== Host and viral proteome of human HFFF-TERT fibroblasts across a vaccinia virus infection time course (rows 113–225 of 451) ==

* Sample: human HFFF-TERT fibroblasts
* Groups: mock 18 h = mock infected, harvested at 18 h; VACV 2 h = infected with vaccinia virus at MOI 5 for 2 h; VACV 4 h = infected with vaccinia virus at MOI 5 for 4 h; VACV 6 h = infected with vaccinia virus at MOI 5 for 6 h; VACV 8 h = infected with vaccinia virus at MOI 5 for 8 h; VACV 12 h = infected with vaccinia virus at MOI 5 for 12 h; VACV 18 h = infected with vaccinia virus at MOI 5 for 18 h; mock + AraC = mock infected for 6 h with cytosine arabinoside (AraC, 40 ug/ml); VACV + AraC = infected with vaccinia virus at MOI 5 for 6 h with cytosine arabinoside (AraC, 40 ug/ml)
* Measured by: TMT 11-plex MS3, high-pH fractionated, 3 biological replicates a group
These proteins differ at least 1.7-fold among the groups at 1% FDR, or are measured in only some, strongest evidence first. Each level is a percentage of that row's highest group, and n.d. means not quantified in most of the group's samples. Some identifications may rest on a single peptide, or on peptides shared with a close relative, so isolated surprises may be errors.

gene	protein_name	organism	mock 18 h	VACV 2 h	VACV 4 h	VACV 6 h	VACV 8 h	VACV 12 h	VACV 18 h	mock + AraC	VACV + AraC
OPG024	OPG024 protein	Vaccinia virus	n.d.	10	50	59	53	43	46	n.d.	100
OPG082	Telomere-binding protein OPG082	Vaccinia virus	n.d.	6	13	46	71	93	100	n.d.	16
OPG103	DNA-directed RNA polymerase 22 kDa subunit	Vaccinia virus	n.d.	6	19	45	60	79	100	n.d.	42
OPG070	Protein OPG070	Vaccinia virus	n.d.	6	7	24	43	71	100	n.d.	9
OPG159	Protein OPG159	Vaccinia virus	n.d.	7	31	60	70	90	100	n.d.	57
OPG143	Virion membrane protein OPG143	Vaccinia virus	n.d.	9	12	16	25	69	100	n.d.	11
OPG142	Core protein OPG142	Vaccinia virus	n.d.	3	5	11	20	50	100	n.d.	6
VACWR026	Kelch repeat protein C2	Vaccinia virus	n.d.	11	34	51	58	79	100	n.d.	49
OPG042	Virion nicking-joining enzyme	Vaccinia virus	n.d.	8	11	35	56	83	100	n.d.	11
OPG046	Deoxyuridine 5'-triphosphate nucleotidohydrolase	Vaccinia virus	n.d.	4	19	43	64	80	100	n.d.	56
OPG039	Interferon antagonist OPG040	Vaccinia virus	n.d.	22	65	94	100	76	65	n.d.	74
OPG099	Entry-fusion complex associated protein OPG095	Vaccinia virus	n.d.	6	6	9	29	73	100	n.d.	9
OPG127	Viral late gene transcription factor 3	Vaccinia virus	n.d.	6	12	64	100	95	91	n.d.	9
OPG198	Pseudokinase OPG198	Vaccinia virus	n.d.	10	56	93	100	93	83	n.d.	96
VACWR175	Protein A49R	Vaccinia virus	n.d.	3	13	31	57	84	100	n.d.	26
OPG119	DNA-directed RNA polymerase 18 kDa subunit	Vaccinia virus	n.d.	8	24	45	60	82	100	n.d.	46
OPG148	DNA polymerase processivity factor component OPG148	Vaccinia virus	n.d.	5	21	55	74	87	100	n.d.	58
KBTB1	Kelch repeat and BTB domain-containing protein A55	Vaccinia virus	n.d.	11	27	46	60	84	100	n.d.	41
VACWR165	Protein A40	Vaccinia virus	n.d.	9	40	75	79	80	76	n.d.	100
OPG191	Protein OPG191	Vaccinia virus	n.d.	6	28	74	100	73	75	n.d.	70
OPG038	Early protein OPG038	Vaccinia virus	n.d.	11	53	72	52	38	29	n.d.	100
OPG104	Protein OPG104	Vaccinia virus	n.d.	4	5	11	28	73	100	n.d.	6
OPG074	Protein OPG074	Vaccinia virus	n.d.	19	55	91	100	98	95	n.d.	95
IFIT5	Interferon-induced protein with tetratricopeptide repeats 5	Homo sapiens	100	85	39	26	21	14	16	89	24
OPG044	Protein K7	Vaccinia virus	n.d.	12	44	78	100	98	99	n.d.	60
OPG115	Core protein OPG115	Vaccinia virus	n.d.	8	10	15	30	73	100	n.d.	10
CREB3L2	Cyclic AMP-responsive element-binding protein 3-like protein 2	Homo sapiens	87	87	74	39	26	21	17	100	44
TIMP1	Metalloproteinase inhibitor 1	Homo sapiens	70	100	82	59	37	21	17	81	68
OPG019	Pro-Viral epidermal growth factor	Vaccinia virus	n.d.	17	56	66	45	31	28	n.d.	100
OPG170	Protein OPG170	Vaccinia virus	n.d.	10	58	63	64	49	45	n.d.	100
OPG029	IFN signaling evasion protein OPG029	Vaccinia virus	n.d.	13	44	79	87	93	100	n.d.	85
OPG056	Protein OPG056	Vaccinia virus	n.d.	10	47	94	93	94	100	n.d.	88
SPARC	SPARC	Homo sapiens	97	100	92	74	48	29	23	85	79
FSTL1	Follistatin-related protein 1	Homo sapiens	79	100	96	78	55	36	29	86	87
TWIST2	Twist-related protein 2	Homo sapiens	100	44	37	31	28	22	20	57	32
COL1A1	Collagen alpha-1(I) chain	Homo sapiens	100	52	42	37	31	20	15	56	39
CRIM1	Cysteine-rich motor neuron 1 protein	Homo sapiens	50	80	91	84	61	36	26	86	100
FRMD6	FERM domain-containing protein 6	Homo sapiens	96	95	71	45	30	23	23	100	42
TMEM59	Transmembrane protein 59	Homo sapiens	86	100	74	62	38	22	18	78	64
ZFAND3	AN1-type zinc finger protein 3	Homo sapiens	100	94	89	61	39	23	15	89	70
SCAND1	SCAN domain-containing protein 1	Homo sapiens	91	95	79	56	36	23	22	100	62
OPG045	Apoptosis regulator OPG045	Vaccinia virus	n.d.	11	46	78	83	100	98	n.d.	45
CDKN1A	Cyclin-dependent kinase inhibitor 1	Homo sapiens	78	95	100	81	59	26	19	67	73
EPB41L5	Band 4.1-like protein 5	Homo sapiens	100	100	59	41	31	25	21	96	40
EGR1	Early growth response protein 1	Homo sapiens	17	35	49	53	71	100	95	15	43
OPG193	Soluble interferon gamma receptor OPG193	Vaccinia virus	n.d.	15	49	71	65	70	59	n.d.	100
OPG160	DNA packaging protein OPG160	Vaccinia virus	n.d.	5	7	21	41	76	100	n.d.	7
OPG197	Protein OPG197	Vaccinia virus	n.d.	19	52	88	100	76	71	n.d.	73
MXRA8	Matrix remodeling-associated protein 8	Homo sapiens	100	90	81	68	58	41	33	88	70
OPG055	Protein OPG055	Vaccinia virus	n.d.	23	78	100	87	49	33	n.d.	99
SCD	Stearoyl-CoA desaturase	Homo sapiens	100	52	53	47	43	27	17	59	49
OPG165	Protein OPG165	Vaccinia virus	n.d.	17	65	100	95	80	69	n.d.	93
COL1A2	Collagen alpha-2(I) chain	Homo sapiens	100	64	52	46	40	27	23	64	46
OPG067	Protein OPG067	Vaccinia virus	n.d.	28	100	83	50	30	22	n.d.	91
VACWR178	Protein A52	Vaccinia virus	n.d.	16	78	80	73	64	60	n.d.	100
TP53	Cellular tumor antigen p53	Homo sapiens	100	91	81	51	43	30	27	88	63
DAZAP2	DAZ-associated protein 2	Homo sapiens	100	88	90	75	52	39	25	92	70
PPDPF	Pancreatic progenitor cell differentiation and proliferation factor	Homo sapiens	100	57	53	49	41	27	19	96	43
TNFRSF10D	Tumor necrosis factor receptor superfamily member 10D	Homo sapiens	28	39	61	73	72	61	55	34	100
TERT	Telomerase reverse transcriptase	Homo sapiens	73	100	63	33	24	20	19	74	31
SDC4	Syndecan-4	Homo sapiens	82	88	83	66	54	36	32	100	74
GINM1	Glycoprotein integral membrane protein 1	Homo sapiens	74	100	81	62	46	31	28	84	72
COL3A1	Collagen alpha-1(III) chain	Homo sapiens	100	68	56	53	47	34	26	62	56
MAGED1	Melanoma-associated antigen D1	Homo sapiens	92	87	83	61	49	40	34	100	64
COL5A2	Collagen alpha-2(V) chain	Homo sapiens	100	80	73	61	53	38	32	75	66
ZNF703	Zinc finger protein 703	Homo sapiens	90	93	74	57	43	28	19	100	56
APOE	Apolipoprotein E	Homo sapiens	27	27	36	30	34	65	100	32	35
TNRC18	Trinucleotide repeat-containing gene 18 protein	Homo sapiens	95	100	78	56	49	37	43	95	54
MAP4K2	Mitogen-activated protein kinase kinase kinase kinase 2	Homo sapiens	100	92	75	63	49	37	31	86	61
SERPINE1	Plasminogen activator inhibitor 1	Homo sapiens	48	74	91	67	50	34	28	100	72
HDAC5	Histone deacetylase 5	Homo sapiens	93	98	74	46	41	34	33	100	50
LUM	Lumican	Homo sapiens	100	94	93	72	54	39	32	88	86
APP	Amyloid-beta precursor protein	Homo sapiens	93	100	94	90	59	36	31	96	98
CXXC5	CXXC-type zinc finger protein 5	Homo sapiens	100	80	82	66	51	42	35	95	66
CHCHD2	Coiled-coil-helix-coiled-coil-helix domain-containing protein 2	Homo sapiens	92	91	92	89	74	48	38	100	86
RASA2	Ras GTPase-activating protein 2	Homo sapiens	92	100	88	74	58	44	39	93	70
SERF2	Small EDRK-rich factor 2	Homo sapiens	84	100	91	81	70	50	32	91	81
CDR2	Cerebellar degeneration-related protein 2	Homo sapiens	82	98	91	73	56	45	40	100	70
ECM1	Extracellular matrix protein 1	Homo sapiens	96	100	90	82	67	49	36	87	86
CDC42EP3	Cdc42 effector protein 3	Homo sapiens	100	91	77	76	61	47	37	93	66
CKS1B	Cyclin-dependent kinases regulatory subunit 1	Homo sapiens	88	99	90	75	61	45	30	100	74
CALCOCO2	Calcium-binding and coiled-coil domain-containing protein 2	Homo sapiens	100	95	89	76	65	49	39	98	79
HMGCR	3-hydroxy-3-methylglutaryl-coenzyme A reductase	Homo sapiens	100	20	25	25	23	21	20	43	28
GPC1	Glypican-1	Homo sapiens	100	79	61	49	41	32	28	93	49
ITM2C	Integral membrane protein 2C	Homo sapiens	84	100	86	71	51	33	28	90	79
HERPUD1	Homocysteine-responsive endoplasmic reticulum-resident ubiquitin-like domain member 1 protein	Homo sapiens	59	68	66	52	40	26	22	100	61
ZER1	Protein zer-1 homolog	Homo sapiens	100	80	77	67	60	48	33	84	68
STC2	Stanniocalcin-2	Homo sapiens	63	77	83	59	46	33	26	100	73
CLK1	Dual specificity protein kinase CLK1	Homo sapiens	29	30	36	48	56	66	100	31	57
GAS1	Growth arrest-specific protein 1	Homo sapiens	100	83	69	62	55	47	40	86	61
NR3C1	Glucocorticoid receptor	Homo sapiens	100	88	86	77	64	51	40	94	78
OPG036	Protein OPG036	Vaccinia virus	n.d.	19	71	92	80	64	52	n.d.	100
IGFBP7	Insulin-like growth factor-binding protein 7	Homo sapiens	100	77	91	82	65	43	36	85	91
SCRIB	Protein scribble homolog	Homo sapiens	97	99	83	63	53	42	38	100	64
LONP2	Lon protease homolog 2, peroxisomal	Homo sapiens	94	100	95	77	62	50	44	99	84
OPG153	Envelop protein OPG153	Vaccinia virus	n.d.	33	34	49	58	65	100	n.d.	40
IFIT1	Antiviral innate immune response effector IFIT1	Homo sapiens	100	87	61	47	44	38	36	85	46
CDC25B	M-phase inducer phosphatase 2	Homo sapiens	100	95	71	50	37	32	27	74	35
THBS2	Thrombospondin-2	Homo sapiens	93	94	99	82	61	50	45	100	96
OPG200	Protein OPG200	Vaccinia virus	n.d.	36	100	95	85	92	91	n.d.	88
FLT1	Vascular endothelial growth factor receptor 1	Homo sapiens	80	99	96	75	65	48	45	100	79
TRIM5	Tripartite motif-containing protein 5	Homo sapiens	99	100	82	67	58	47	42	94	68
RTL8C	Retrotransposon Gag-like protein 8C	Homo sapiens	97	100	85	57	46	36	26	100	54
TCF4	Transcription factor 4	Homo sapiens	100	71	65	62	54	44	34	73	64
BGN	Biglycan	Homo sapiens	82	87	100	90	64	47	46	82	100
ITM2B	Integral membrane protein 2B	Homo sapiens	80	100	87	73	52	35	31	79	86
THBS1	Thrombospondin-1	Homo sapiens	77	100	91	57	48	46	49	91	63
MASP1	Mannan-binding lectin serine protease 1	Homo sapiens	100	90	87	74	60	42	39	84	72
RTF2	Replication termination factor 2	Homo sapiens	100	94	87	81	71	52	44	91	78
IGFBP4	Insulin-like growth factor-binding protein 4	Homo sapiens	100	79	65	52	43	31	27	84	54
LOXL1	Lysyl oxidase homolog 1	Homo sapiens	33	100	25	24	22	18	15	28	22
IFFO2	Intermediate filament family orphan 2	Homo sapiens	85	92	77	56	45	27	29	100	61
COL11A1	Collagen alpha-1(XI) chain	Homo sapiens	100	85	82	78	73	51	40	82	80